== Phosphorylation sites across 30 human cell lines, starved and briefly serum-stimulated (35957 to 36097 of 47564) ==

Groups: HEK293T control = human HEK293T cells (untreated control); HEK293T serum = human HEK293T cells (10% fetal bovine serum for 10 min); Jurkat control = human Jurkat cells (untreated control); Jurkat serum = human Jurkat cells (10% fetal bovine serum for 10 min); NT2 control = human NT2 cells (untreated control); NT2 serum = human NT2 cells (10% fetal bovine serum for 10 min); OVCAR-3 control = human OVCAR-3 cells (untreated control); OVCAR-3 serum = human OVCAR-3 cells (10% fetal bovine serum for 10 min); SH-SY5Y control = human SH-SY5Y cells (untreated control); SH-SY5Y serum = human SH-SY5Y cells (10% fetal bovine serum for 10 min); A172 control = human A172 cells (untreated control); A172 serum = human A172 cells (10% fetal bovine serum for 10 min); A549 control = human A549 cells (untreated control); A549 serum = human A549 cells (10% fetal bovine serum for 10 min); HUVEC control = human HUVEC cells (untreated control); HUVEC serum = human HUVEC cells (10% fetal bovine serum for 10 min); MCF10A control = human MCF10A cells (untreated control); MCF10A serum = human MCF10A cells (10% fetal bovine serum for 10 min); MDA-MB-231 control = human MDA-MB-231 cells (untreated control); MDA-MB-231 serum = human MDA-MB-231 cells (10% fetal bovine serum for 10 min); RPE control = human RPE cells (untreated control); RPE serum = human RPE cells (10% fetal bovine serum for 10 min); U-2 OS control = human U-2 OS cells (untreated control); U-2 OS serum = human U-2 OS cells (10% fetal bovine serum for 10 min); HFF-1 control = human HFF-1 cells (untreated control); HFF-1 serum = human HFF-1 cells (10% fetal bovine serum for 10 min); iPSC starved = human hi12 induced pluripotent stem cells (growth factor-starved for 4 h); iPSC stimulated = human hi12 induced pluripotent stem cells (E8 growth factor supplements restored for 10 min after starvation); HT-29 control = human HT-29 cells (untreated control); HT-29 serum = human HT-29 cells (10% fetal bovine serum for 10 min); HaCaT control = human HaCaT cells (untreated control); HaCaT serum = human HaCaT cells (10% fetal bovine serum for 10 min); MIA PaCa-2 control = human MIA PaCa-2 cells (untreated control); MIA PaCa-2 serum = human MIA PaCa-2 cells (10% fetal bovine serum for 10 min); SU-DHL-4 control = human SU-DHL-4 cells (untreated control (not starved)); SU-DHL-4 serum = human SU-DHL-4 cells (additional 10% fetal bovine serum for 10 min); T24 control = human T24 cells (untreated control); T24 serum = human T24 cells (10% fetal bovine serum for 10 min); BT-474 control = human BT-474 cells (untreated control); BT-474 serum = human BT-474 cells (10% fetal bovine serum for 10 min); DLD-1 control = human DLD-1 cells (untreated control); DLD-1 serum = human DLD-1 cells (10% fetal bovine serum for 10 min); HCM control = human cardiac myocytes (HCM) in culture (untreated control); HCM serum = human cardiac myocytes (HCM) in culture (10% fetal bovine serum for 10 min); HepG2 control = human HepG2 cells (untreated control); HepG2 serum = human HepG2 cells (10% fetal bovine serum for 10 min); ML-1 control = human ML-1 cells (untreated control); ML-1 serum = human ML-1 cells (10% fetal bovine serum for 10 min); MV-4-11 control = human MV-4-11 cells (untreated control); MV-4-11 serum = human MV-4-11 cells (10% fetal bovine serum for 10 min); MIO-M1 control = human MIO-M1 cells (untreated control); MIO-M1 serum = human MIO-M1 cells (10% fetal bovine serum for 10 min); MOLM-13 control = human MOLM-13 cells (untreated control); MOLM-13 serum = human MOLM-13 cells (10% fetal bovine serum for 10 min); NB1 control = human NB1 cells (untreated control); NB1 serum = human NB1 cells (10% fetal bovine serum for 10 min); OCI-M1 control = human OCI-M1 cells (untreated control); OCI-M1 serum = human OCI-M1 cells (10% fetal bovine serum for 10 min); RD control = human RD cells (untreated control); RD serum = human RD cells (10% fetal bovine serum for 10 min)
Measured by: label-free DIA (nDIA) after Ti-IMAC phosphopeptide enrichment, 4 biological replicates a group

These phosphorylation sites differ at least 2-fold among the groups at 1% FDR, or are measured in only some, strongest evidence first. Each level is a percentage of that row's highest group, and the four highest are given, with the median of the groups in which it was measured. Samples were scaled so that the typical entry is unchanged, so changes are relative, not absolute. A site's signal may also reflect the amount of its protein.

Gene	Residue	Accession	Name	Levels
ATAD2B	S118	Q9ULI0	ATPase family AAA domain-containing protein 2B	BT-474 control (100), BT-474 serum (92), MV-4-11 control (71), HEK293T serum (45), median of 14 (23)
PDE3A	Y497	Q14432	cGMP-inhibited 3',5'-cyclic phosphodiesterase 3A	MIO-M1 control (100), ML-1 serum (77), HCM serum (35), iPSC starved (17), median of 14 (11)
POLR3D	S250	P05423	DNA-directed RNA polymerase III subunit RPC4	HCM control (100), NT2 control (79), NT2 serum (67), HepG2 control (41), median of 24 (21)
ZNF649	S483	Q9BS31	Zinc finger protein 649	iPSC stimulated (100), iPSC starved (61), BT-474 control (4), BT-474 serum (2)
PPFIBP1	S1003	Q86W92	Liprin-beta-1	OVCAR-3 serum (100), OVCAR-3 control (2)
RPS6KB2	S417	Q9UBS0	Ribosomal protein S6 kinase beta-2	HCM serum (100), MCF10A serum (90), MCF10A control (11), HCM control (5)
SF3B1	T273	O75533	Splicing factor 3B subunit 1	HEK293T serum (100), Jurkat serum (98), OCI-M1 control (90), Jurkat control (89), median of 60 (49)
FRMPD3	S1396	Q5JV73	FERM and PDZ domain-containing protein 3	BT-474 control (100), BT-474 serum (90), SU-DHL-4 control (24), NT2 serum (17), median of 8 (15)
PALS1	S245	Q8N3R9	Protein PALS1	DLD-1 serum (100), MCF10A serum (64), DLD-1 control (46), iPSC stimulated (29), median of 6 (29)
HSPA4L	T545	O95757	Heat shock 70 kDa protein 4L	MCF10A serum (100), MCF10A control (71), NB1 control (8), NB1 serum (6), median of 6 (6)
ALDOC	S132	P09972	Fructose-bisphosphate aldolase C	ML-1 serum (100), ML-1 control (98), RPE serum (72), RPE control (63), median of 28 (32)
SAMD4B	S594	Q5PRF9	Protein Smaug homolog 2	HEK293T control (100), HEK293T serum (97), RD serum (81), HepG2 serum (33), median of 10 (24)
SETD2	S1885	Q9BYW2	Histone-lysine N-methyltransferase SETD2	DLD-1 control (100), HaCaT serum (5), HaCaT control (5), DLD-1 serum (2)
SOWAHC	S513	Q53LP3	Ankyrin repeat domain-containing protein SOWAHC	OVCAR-3 serum (100), HCM serum (93), HCM control (47), U-2 OS serum (42), median of 6 (42)
RUVBL2	T194	Q9Y230	RuvB-like 2	A172 serum (100), A172 control (41), MCF10A control (16), MCF10A serum (12), median of 6 (12)
RIN2	T392	Q8WYP3	Ras and Rab interactor 2	T24 serum (100), HCM control (73), HCM serum (47), T24 control (46), median of 12 (19)
GEMIN5	S1311	Q8TEQ6	Gem-associated protein 5	U-2 OS serum (100), MDA-MB-231 serum (30), U-2 OS control (6), MDA-MB-231 control (1)
GRAMD1A	S11	Q96CP6	Protein Aster-A	OVCAR-3 control (100), A549 control (55), NT2 control (43), HUVEC control (32), median of 10 (27)
GTF3C2	S871	Q8WUA4	General transcription factor 3C polypeptide 2	iPSC stimulated (100), NT2 control (88), OCI-M1 control (81), SH-SY5Y serum (81), median of 24 (40)
STARD13	S470	Q9Y3M8	StAR-related lipid transfer protein 13	A172 serum (100), HUVEC serum (68), MDA-MB-231 serum (65), RPE serum (59), median of 12 (42)
IPO5	S518	O00410	Importin-5	iPSC stimulated (100), iPSC starved (67), MDA-MB-231 serum (35), HUVEC control (31), median of 16 (20)
BAZ2B	T687	Q9UIF8	Bromodomain adjacent to zinc finger domain protein 2B	U-2 OS serum (100), U-2 OS control (2)
FRMD6	S432	Q96NE9	FERM domain-containing protein 6	U-2 OS serum (100), T24 serum (41), U-2 OS control (32), T24 control (2)
E2F2	S117	Q14209	Transcription factor E2F2	U-2 OS serum (100), U-2 OS control (1)
INTS1	S1363	Q8N201	Integrator complex subunit 1	OCI-M1 serum (100), OCI-M1 control (80), U-2 OS serum (78), SU-DHL-4 serum (74), median of 26 (37)
CEP170B	S371	Q9Y4F5	Centrosomal protein of 170 kDa protein B	BT-474 control (100), HCM serum (99), HCM control (87), BT-474 serum (84), median of 18 (36)
MRPL30	S49	Q8TCC3	Large ribosomal subunit protein uL30m	OCI-M1 control (100), OCI-M1 serum (62), U-2 OS control (3), U-2 OS serum (3)
DNM1	S795	Q05193	Dynamin-1	A549 serum (100), A549 control (98), ML-1 serum (87), ML-1 control (74), median of 14 (56)
ATAD5	S261	Q96QE3	ATPase family AAA domain-containing protein 5	iPSC stimulated (100), iPSC starved (16), T24 control (5), T24 serum (1)
PRR5	S381	P85299	Proline-rich protein 5	HEK293T control (100), Jurkat control (22), OVCAR-3 control (16), OVCAR-3 serum (14), median of 8 (10)
FOXJ3	S199	Q9UPW0	Forkhead box protein J3	MV-4-11 serum (100), MV-4-11 control (84), OCI-M1 control (58), OCI-M1 serum (45), median of 12 (18)
KAT6A	S245	Q92794	Histone acetyltransferase KAT6A	OCI-M1 control (100), OCI-M1 serum (84), Jurkat serum (41), HEK293T serum (41), median of 8 (23)
VPS13C	S3185	Q709C8	Intermembrane lipid transfer protein VPS13C	A549 serum (100), A549 control (88), MIA PaCa-2 serum (22), MIA PaCa-2 control (21), median of 6 (21)
SDC3	S428	O75056	Syndecan-3	HFF-1 serum (100), MIO-M1 serum (61), HFF-1 control (43), HCM control (39), median of 12 (27)
BUB1B	S367	O60566	Mitotic checkpoint serine/threonine-protein kinase BUB1 beta	iPSC stimulated (100), BT-474 serum (88), DLD-1 control (70), DLD-1 serum (47), median of 16 (18)
PSMB5	T89	P28074	Proteasome subunit beta type-5	RD control (100), RD serum (77), HepG2 control (59), HepG2 serum (52), median of 8 (49)
PES1	S282	O00541	Pescadillo homolog	SU-DHL-4 control (100), OCI-M1 control (85), MOLM-13 serum (84), OCI-M1 serum (78), median of 8 (68)
DIS3	T374	Q9Y2L1	Exosome complex exonuclease RRP44	OCI-M1 control (100), OCI-M1 serum (36), MOLM-13 control (6), MOLM-13 serum (1)
RIBC2	S105	Q9H4K1	RIB43A-like with coiled-coils protein 2	BT-474 control (100), HT-29 control (22), BT-474 serum (17), HT-29 serum (3)
INPP5D	S886	Q92835	Phosphatidylinositol 3,4,5-trisphosphate 5-phosphatase 1	MCF10A serum (100), MCF10A control (1)
TC2N	S24	Q8N9U0	Tandem C2 domains nuclear protein	BT-474 serum (100), BT-474 control (1)
TESK1	S441	Q15569	Dual specificity testis-specific protein kinase 1	MIO-M1 serum (100), A172 control (64), SU-DHL-4 serum (58), T24 control (42), median of 18 (21)
TAL1	S172	P17542	T-cell acute lymphocytic leukemia protein 1	OCI-M1 serum (100), OCI-M1 control (99), Jurkat serum (13), Jurkat control (9), median of 6 (9)
TMPO	S18	P42166	Lamina-associated polypeptide 2, isoform alpha	MIO-M1 control (100), MIO-M1 serum (85), NB1 control (83), DLD-1 serum (73), median of 22 (29)
SCLT1	S336	Q96NL6	Sodium channel and clathrin linker 1	SU-DHL-4 control (100), SU-DHL-4 serum (89), MOLM-13 control (80), MOLM-13 serum (60), median of 16 (28)
FLNA	Y2495	P21333	Filamin-A	HCM serum (100), HCM control (71), MIO-M1 control (67), HUVEC control (54), median of 16 (22)
FAM117B	S276	Q6P1L5	Protein FAM117B	OVCAR-3 control (100), OVCAR-3 serum (2)
PDLIM5	S119	Q96HC4	PDZ and LIM domain protein 5	HUVEC control (100), HUVEC serum (95), HCM serum (94), HCM control (53), median of 14 (33)
RMI1	S456	Q9H9A7	RecQ-mediated genome instability protein 1	OVCAR-3 serum (100), OVCAR-3 control (92), SH-SY5Y serum (66), SH-SY5Y control (46), median of 16 (22)
TPD52	S176	P55327	Tumor protein D52	BT-474 control (100), MOLM-13 control (82), ML-1 control (59), OVCAR-3 control (50), median of 14 (24)
PBRM1	S1119	Q86U86	Protein polybromo-1	Jurkat control (100), Jurkat serum (89), NT2 serum (62), SH-SY5Y serum (49), median of 6 (49)
EBNA1BP2	T261	Q99848	Probable rRNA-processing protein EBP2	MCF10A control (100), MCF10A serum (89), MDA-MB-231 serum (63), A549 control (55), median of 10 (27)
CRYBG3	S39	Q68DQ2	Very large A-kinase anchor protein	U-2 OS serum (100), HFF-1 serum (92), OVCAR-3 serum (87), U-2 OS control (8), median of 6 (8)
PTPN3	S427	P26045	Tyrosine-protein phosphatase non-receptor type 3	U-2 OS control (100), U-2 OS serum (2)
PKP4	S203	Q99569	Plakophilin-4	ML-1 control (100), iPSC starved (69), iPSC stimulated (60), ML-1 serum (49), median of 12 (20)
CBARP	S396	Q8N350	Voltage-dependent calcium channel beta subunit-associated regulatory protein	NB1 control (100), NB1 serum (89), SH-SY5Y control (47), SH-SY5Y serum (42), median of 6 (42)
HSPA4L	T395	O95757	Heat shock 70 kDa protein 4L	MCF10A serum (100), HepG2 serum (34), HepG2 control (28), MCF10A control (4)
TBC1D30	S30	Q9Y2I9	TBC1 domain family member 30	BT-474 control (100), BT-474 serum (89), HT-29 control (48), HT-29 serum (26), median of 6 (26)
ARPP19	S10	P56211	cAMP-regulated phosphoprotein 19	SH-SY5Y control (100), T24 serum (90), SU-DHL-4 serum (84), MIA PaCa-2 serum (75), median of 10 (65)
PCM1	T797	Q15154	Pericentriolar material 1 protein	A172 serum (100), A172 control (2)
MIS18BP1	S739	Q6P0N0	Mis18-binding protein 1	T24 control (100), iPSC stimulated (99), iPSC starved (85), MDA-MB-231 control (80), median of 10 (55)
MADD	S262	Q8WXG6	MAP kinase-activating death domain protein	HFF-1 control (100), A549 control (98), MDA-MB-231 control (25), HFF-1 serum (23), median of 6 (23)
BRSK2	T443	Q8IWQ3	Serine/threonine-protein kinase BRSK2	iPSC starved (100), iPSC stimulated (38), A549 serum (19), HEK293T serum (4), median of 6 (4)
SEC16A	S561	O15027	Protein transport protein Sec16A	BT-474 serum (100), HaCaT serum (78), DLD-1 control (25), HaCaT control (4), median of 6 (4)
ASPM	S577	Q8IZT6	Abnormal spindle-like microcephaly-associated protein	T24 control (100), T24 serum (84), SU-DHL-4 serum (62), SH-SY5Y control (61), median of 28 (29)
EP300	T839	Q09472	Histone acetyltransferase p300	MV-4-11 control (100), MV-4-11 serum (1)
TRIM29	T139	Q14134	Tripartite motif-containing protein 29	HaCaT serum (100), HaCaT control (65), HT-29 control (17), HT-29 serum (1)
KDM3A	T411	Q9Y4C1	Lysine-specific demethylase 3A	HT-29 serum (100), A549 control (58), A549 serum (23), HT-29 control (13), median of 6 (13)
TLN1	T931	Q9Y490	Talin-1	A549 control (100), MDA-MB-231 serum (36), MDA-MB-231 control (30), A549 serum (20), median of 6 (20)
PHTF1	T222	Q9UMS5	Protein PHTF1	RD control (100), ML-1 control (99), HUVEC control (63), RD serum (55), median of 8 (42)
RRBP1	T1334	Q9P2E9	Ribosome-binding protein 1	MIO-M1 control (100), MIO-M1 serum (83), T24 serum (61), T24 control (28), median of 6 (28)
PAK2	S507	Q13177	Serine/threonine-protein kinase PAK 2	SU-DHL-4 control (100), SU-DHL-4 serum (85), HUVEC serum (31), HUVEC control (21), median of 8 (10)
INPP5D	S294	Q92835	Phosphatidylinositol 3,4,5-trisphosphate 5-phosphatase 1	SU-DHL-4 control (100), SU-DHL-4 serum (29), MOLM-13 serum (11), MOLM-13 control (6)
DMWD	S652	Q09019	Dystrophia myotonica WD repeat-containing protein	U-2 OS control (100), Jurkat control (43), Jurkat serum (37), HEK293T serum (28), median of 16 (19)
WDR5	T18	P61964	WD repeat-containing protein 5	NB1 control (100), HaCaT control (78), RD serum (60), iPSC stimulated (58), median of 38 (26)
ANKRD20A1	S689	Q5TYW2	Ankyrin repeat domain-containing protein 20A1	MDA-MB-231 serum (100), MDA-MB-231 control (44), MIA PaCa-2 control (26), HaCaT serum (25), median of 14 (15)
DDX23	S143	Q9BUQ8	Probable ATP-dependent RNA helicase DDX23	SU-DHL-4 control (100), SU-DHL-4 serum (45), HepG2 control (31), MOLM-13 control (30), median of 8 (25)
TENM4	S150	Q6N022	Teneurin-4	NB1 control (100), NB1 serum (90), SH-SY5Y serum (52), RPE control (33), median of 10 (17)
ECT2	S412	Q9H8V3	Protein ECT2	MDA-MB-231 control (100), NB1 control (75), NB1 serum (2), MDA-MB-231 serum (2)
DEK	S71	P35659	Protein DEK	SH-SY5Y control (100), SH-SY5Y serum (86), HepG2 control (84), HT-29 control (67), median of 12 (53)
SPEG	S526	Q15772	Striated muscle preferentially expressed protein kinase	MCF10A control (100), MIA PaCa-2 control (94), T24 control (81), MCF10A serum (72), median of 28 (28)
LIME1	T237	Q9H400	Lck-interacting transmembrane adapter 1	HT-29 control (100), HT-29 serum (75), A172 control (15), A172 serum (5)
CENPT	S171	Q96BT3	Centromere protein T	iPSC starved (100), MDA-MB-231 control (62), RD control (51), RD serum (48), median of 14 (22)
WDR62	S61	O43379	WD repeat-containing protein 62	SU-DHL-4 control (100), SU-DHL-4 serum (84), OVCAR-3 serum (2), OVCAR-3 control (2)
NIPBL	S579	Q6KC79	Nipped-B-like protein	RD control (100), ML-1 control (98), ML-1 serum (40), RD serum (34), median of 6 (34)
ARHGAP28	S58	Q9P2N2	Rho GTPase-activating protein 28	U-2 OS serum (100), HCM serum (86), U-2 OS control (75), RD serum (72), median of 18 (40)
CENPE	T2414 and/or S2428	Q02224	Centromere-associated protein E	HFF-1 control (100), HFF-1 serum (82), U-2 OS serum (40), U-2 OS control (39), median of 8 (26)
TADA2B	S365	Q86TJ2	Transcriptional adapter 2-beta	MOLM-13 control (100), MV-4-11 serum (35), MOLM-13 serum (35), MV-4-11 control (33), median of 14 (11)
SNX18	S202	Q96RF0	Sorting nexin-18	OVCAR-3 control (100), HCM control (80), U-2 OS serum (66), ML-1 serum (52), median of 10 (48)
TICRR	Y1103	Q7Z2Z1	Treslin	NT2 serum (100), SH-SY5Y control (63), NT2 control (52), RD serum (52), median of 52 (24)
SCAMP2	S296	O15127	Secretory carrier-associated membrane protein 2	HepG2 control (100), HepG2 serum (90), SU-DHL-4 control (25), ML-1 control (17), median of 6 (17)
LRIG3	S989	Q6UXM1	Leucine-rich repeats and immunoglobulin-like domains protein 3	MCF10A control (100), HFF-1 control (46), MIO-M1 serum (30), RD control (25), median of 14 (16)
AFDN	S1300	P55196	Afadin	iPSC starved (100), iPSC stimulated (96), OVCAR-3 serum (51), MDA-MB-231 serum (35), median of 12 (21)
MIS18BP1	T161	Q6P0N0	Mis18-binding protein 1	T24 serum (100), NT2 serum (78), iPSC stimulated (77), MDA-MB-231 control (62), median of 20 (26)
KRT5	S5	P13647	Keratin, type II cytoskeletal 5	HaCaT control (100), HaCaT serum (45), MCF10A control (7), MCF10A serum (5)
CDK12	S251	Q9NYV4	Cyclin-dependent kinase 12	MIA PaCa-2 serum (100), MIA PaCa-2 control (72), OCI-M1 control (50), OCI-M1 serum (43), median of 18 (20)
TRPM7	S1390	Q96QT4	Transient receptor potential cation channel subfamily M member 7	MIO-M1 serum (100), MIO-M1 control (87), SH-SY5Y serum (28), SH-SY5Y control (27), median of 6 (27)
PPHLN1	S73	Q8NEY8	Periphilin-1	HEK293T control (100), SH-SY5Y control (85), HEK293T serum (82), Jurkat serum (79), median of 16 (59)
SNTB1	S269	Q13884	Beta-1-syntrophin	MOLM-13 serum (100), MOLM-13 control (82), HepG2 control (4), HepG2 serum (3)
TCF20	Y548	Q9UGU0	Transcription factor 20	NT2 control (100), HT-29 control (71), HT-29 serum (65), NT2 serum (64), median of 16 (33)
STMN2	S62	Q93045	Stathmin-2	SH-SY5Y control (100), SH-SY5Y serum (95), NB1 serum (49), NB1 control (48), median of 6 (48)
SOCS6	T22	O14544	Suppressor of cytokine signaling 6	HEK293T serum (100), OCI-M1 serum (82), OCI-M1 control (68), HEK293T control (60), median of 10 (17)
PNPT1	S754	Q8TCS8	Polyribonucleotide nucleotidyltransferase 1, mitochondrial	HepG2 serum (100), HepG2 control (83), OCI-M1 serum (55), NT2 control (52), median of 10 (36)
KHSRP	S193	Q92945	Far upstream element-binding protein 2	RD control (100), RD serum (97), HFF-1 serum (60), HFF-1 control (39), median of 10 (22)
RBM39	T146	Q14498	RNA-binding protein 39	OCI-M1 control (100), SU-DHL-4 serum (96), OCI-M1 serum (91), HepG2 control (86), median of 38 (33)
PTPN13	S1086	Q12923	Tyrosine-protein phosphatase non-receptor type 13	T24 serum (100), OCI-M1 control (19), T24 control (5), OCI-M1 serum (2)
ERBIN	S440	Q96RT1	Erbin	HUVEC serum (100), A172 serum (90), A172 control (30), HUVEC control (26), median of 8 (18)
TCF4	Y201	P15884	Transcription factor 4	HFF-1 control (100), HCM control (14), HFF-1 serum (10), U-2 OS control (6), median of 6 (6)
TSPYL5	S180	Q86VY4	Testis-specific Y-encoded-like protein 5	Jurkat control (100), SH-SY5Y control (88), SH-SY5Y serum (6), Jurkat serum (1)
SORBS1	S697	Q9BX66	Sorbin and SH3 domain-containing protein 1	iPSC stimulated (100), iPSC starved (47), T24 control (16), T24 serum (10), median of 6 (10)
KIF20B	S1600	Q96Q89	Kinesin-like protein KIF20B	OVCAR-3 serum (100), DLD-1 serum (80), MV-4-11 control (57), MV-4-11 serum (42), median of 14 (21)
PER2	T968	O15055	Period circadian protein homolog 2	HT-29 control (100), DLD-1 serum (86), HT-29 serum (82), BT-474 control (73), median of 18 (52)
DLG5	S888	Q8TDM6	Disks large homolog 5	ML-1 control (100), ML-1 serum (3)
INCENP	T793	Q9NQS7	Inner centromere protein	BT-474 control (100), BT-474 serum (89), MIO-M1 serum (71), HCM control (56), median of 14 (31)
THEM6	S199	Q8WUY1	Protein THEM6	HepG2 serum (100), HepG2 control (92), NB1 control (26), MIO-M1 serum (22), median of 8 (9)
XRN1	S1348	Q8IZH2	5'-3' exoribonuclease 1	Jurkat serum (100), Jurkat control (94), OVCAR-3 serum (65), MDA-MB-231 serum (64), median of 22 (21)
HCFC1	S411	P51610	Host cell factor 1	Jurkat control (100), Jurkat serum (90), MIA PaCa-2 serum (77), A549 control (75), median of 60 (41)
HK1	Y417	P19367	Hexokinase-1	NB1 serum (100), HUVEC serum (35), iPSC starved (31), iPSC stimulated (30), median of 14 (22)
TRAPPC10	T433	P48553	Trafficking protein particle complex subunit 10	SU-DHL-4 control (100), SU-DHL-4 serum (69), MIA PaCa-2 serum (21), Jurkat serum (18), median of 14 (10)
ALG9	S13	Q9H6U8	Alpha-1,2-mannosyltransferase ALG9	MCF10A control (100), MCF10A serum (98), HepG2 control (96), MDA-MB-231 serum (84), median of 26 (16)
PTPN6	S285	P29350	Tyrosine-protein phosphatase non-receptor type 6	MV-4-11 serum (100), MV-4-11 control (92), MOLM-13 control (59), MOLM-13 serum (56), median of 10 (19)
LARP4	T389	Q71RC2	La-related protein 4	U-2 OS serum (100), U-2 OS control (1)
AJUBA	Y195	Q96IF1	LIM domain-containing protein ajuba	MDA-MB-231 serum (100), MDA-MB-231 control (94), HepG2 serum (23), DLD-1 control (22), median of 14 (13)
SNU13	S118	P55769	NHP2-like protein 1	Jurkat control (100), SU-DHL-4 serum (93), Jurkat serum (91), SU-DHL-4 control (62), median of 22 (27)
ZFC3H1	S998	O60293	Zinc finger C3H1 domain-containing protein	U-2 OS serum (100), OCI-M1 control (77), U-2 OS control (72), OCI-M1 serum (48), median of 12 (16)
SIN3A	S263	Q96ST3	Paired amphipathic helix protein Sin3a	BT-474 serum (100), HEK293T control (3), HEK293T serum (2), BT-474 control (2)
PICALM	S450	Q13492	Phosphatidylinositol-binding clathrin assembly protein	RD serum (100), U-2 OS control (78), RD control (65), ML-1 control (57), median of 10 (19)
KMT2A	T2172	Q03164	Histone-lysine N-methyltransferase 2A	SU-DHL-4 control (100), HEK293T control (94), HEK293T serum (89), NB1 serum (89), median of 20 (43)
THRAP3	S444	Q9Y2W1	Thyroid hormone receptor-associated protein 3	T24 serum (100), MIA PaCa-2 serum (82), MIA PaCa-2 control (54), OVCAR-3 control (46), median of 12 (17)
TOPORS	S1006	Q9NS56	E3 ubiquitin-protein ligase Topors	iPSC starved (100), iPSC stimulated (84), U-2 OS control (3), U-2 OS serum (3)
USP28	S495	Q96RU2	Ubiquitin carboxyl-terminal hydrolase 28	OCI-M1 serum (100), OCI-M1 control (67), U-2 OS serum (61), U-2 OS control (7)
ZNF687	S174	Q8N1G0	Zinc finger protein 687	iPSC stimulated (100), NT2 serum (55), iPSC starved (24), MDA-MB-231 serum (7), median of 6 (7)
CXADR	S363	P78310	Coxsackievirus and adenovirus receptor	iPSC stimulated (100), iPSC starved (93), NT2 control (75), NT2 serum (45), median of 6 (45)
NUP133	S1021	Q8WUM0	Nuclear pore complex protein Nup133	HepG2 serum (100), RPE control (75), HepG2 control (75), HaCaT control (71), median of 48 (32)
MAPKAPK5	Y216	Q8IW41	MAP kinase-activated protein kinase 5	MIA PaCa-2 serum (100), RD serum (25), RD control (2), MIA PaCa-2 control (1)
S1PR4	S349	O95977	Sphingosine 1-phosphate receptor 4	MOLM-13 control (100), MOLM-13 serum (88), SU-DHL-4 control (9), SU-DHL-4 serum (2)
FRMD4A	S653	Q9P2Q2	FERM domain-containing protein 4A	NB1 control (100), MDA-MB-231 control (86), HCM control (73), RPE control (63), median of 16 (28)
CPAP	S731	Q9HC77	Centrosomal P4.1-associated protein	Jurkat control (100), Jurkat serum (14), OVCAR-3 serum (9), SU-DHL-4 control (7), median of 8 (6)
ARID1B	S1640	Q8NFD5	AT-rich interactive domain-containing protein 1B	MDA-MB-231 serum (100), RPE serum (98), RPE control (43), iPSC starved (22), median of 6 (22)
PLK1	S431	P53350	Serine/threonine-protein kinase PLK1	OCI-M1 control (100), OCI-M1 serum (78), MV-4-11 serum (66), MV-4-11 control (29), median of 6 (29)
EPN2	S195	O95208	Epsin-2	MDA-MB-231 control (100), MDA-MB-231 serum (79), NB1 control (37), NB1 serum (33), median of 6 (33)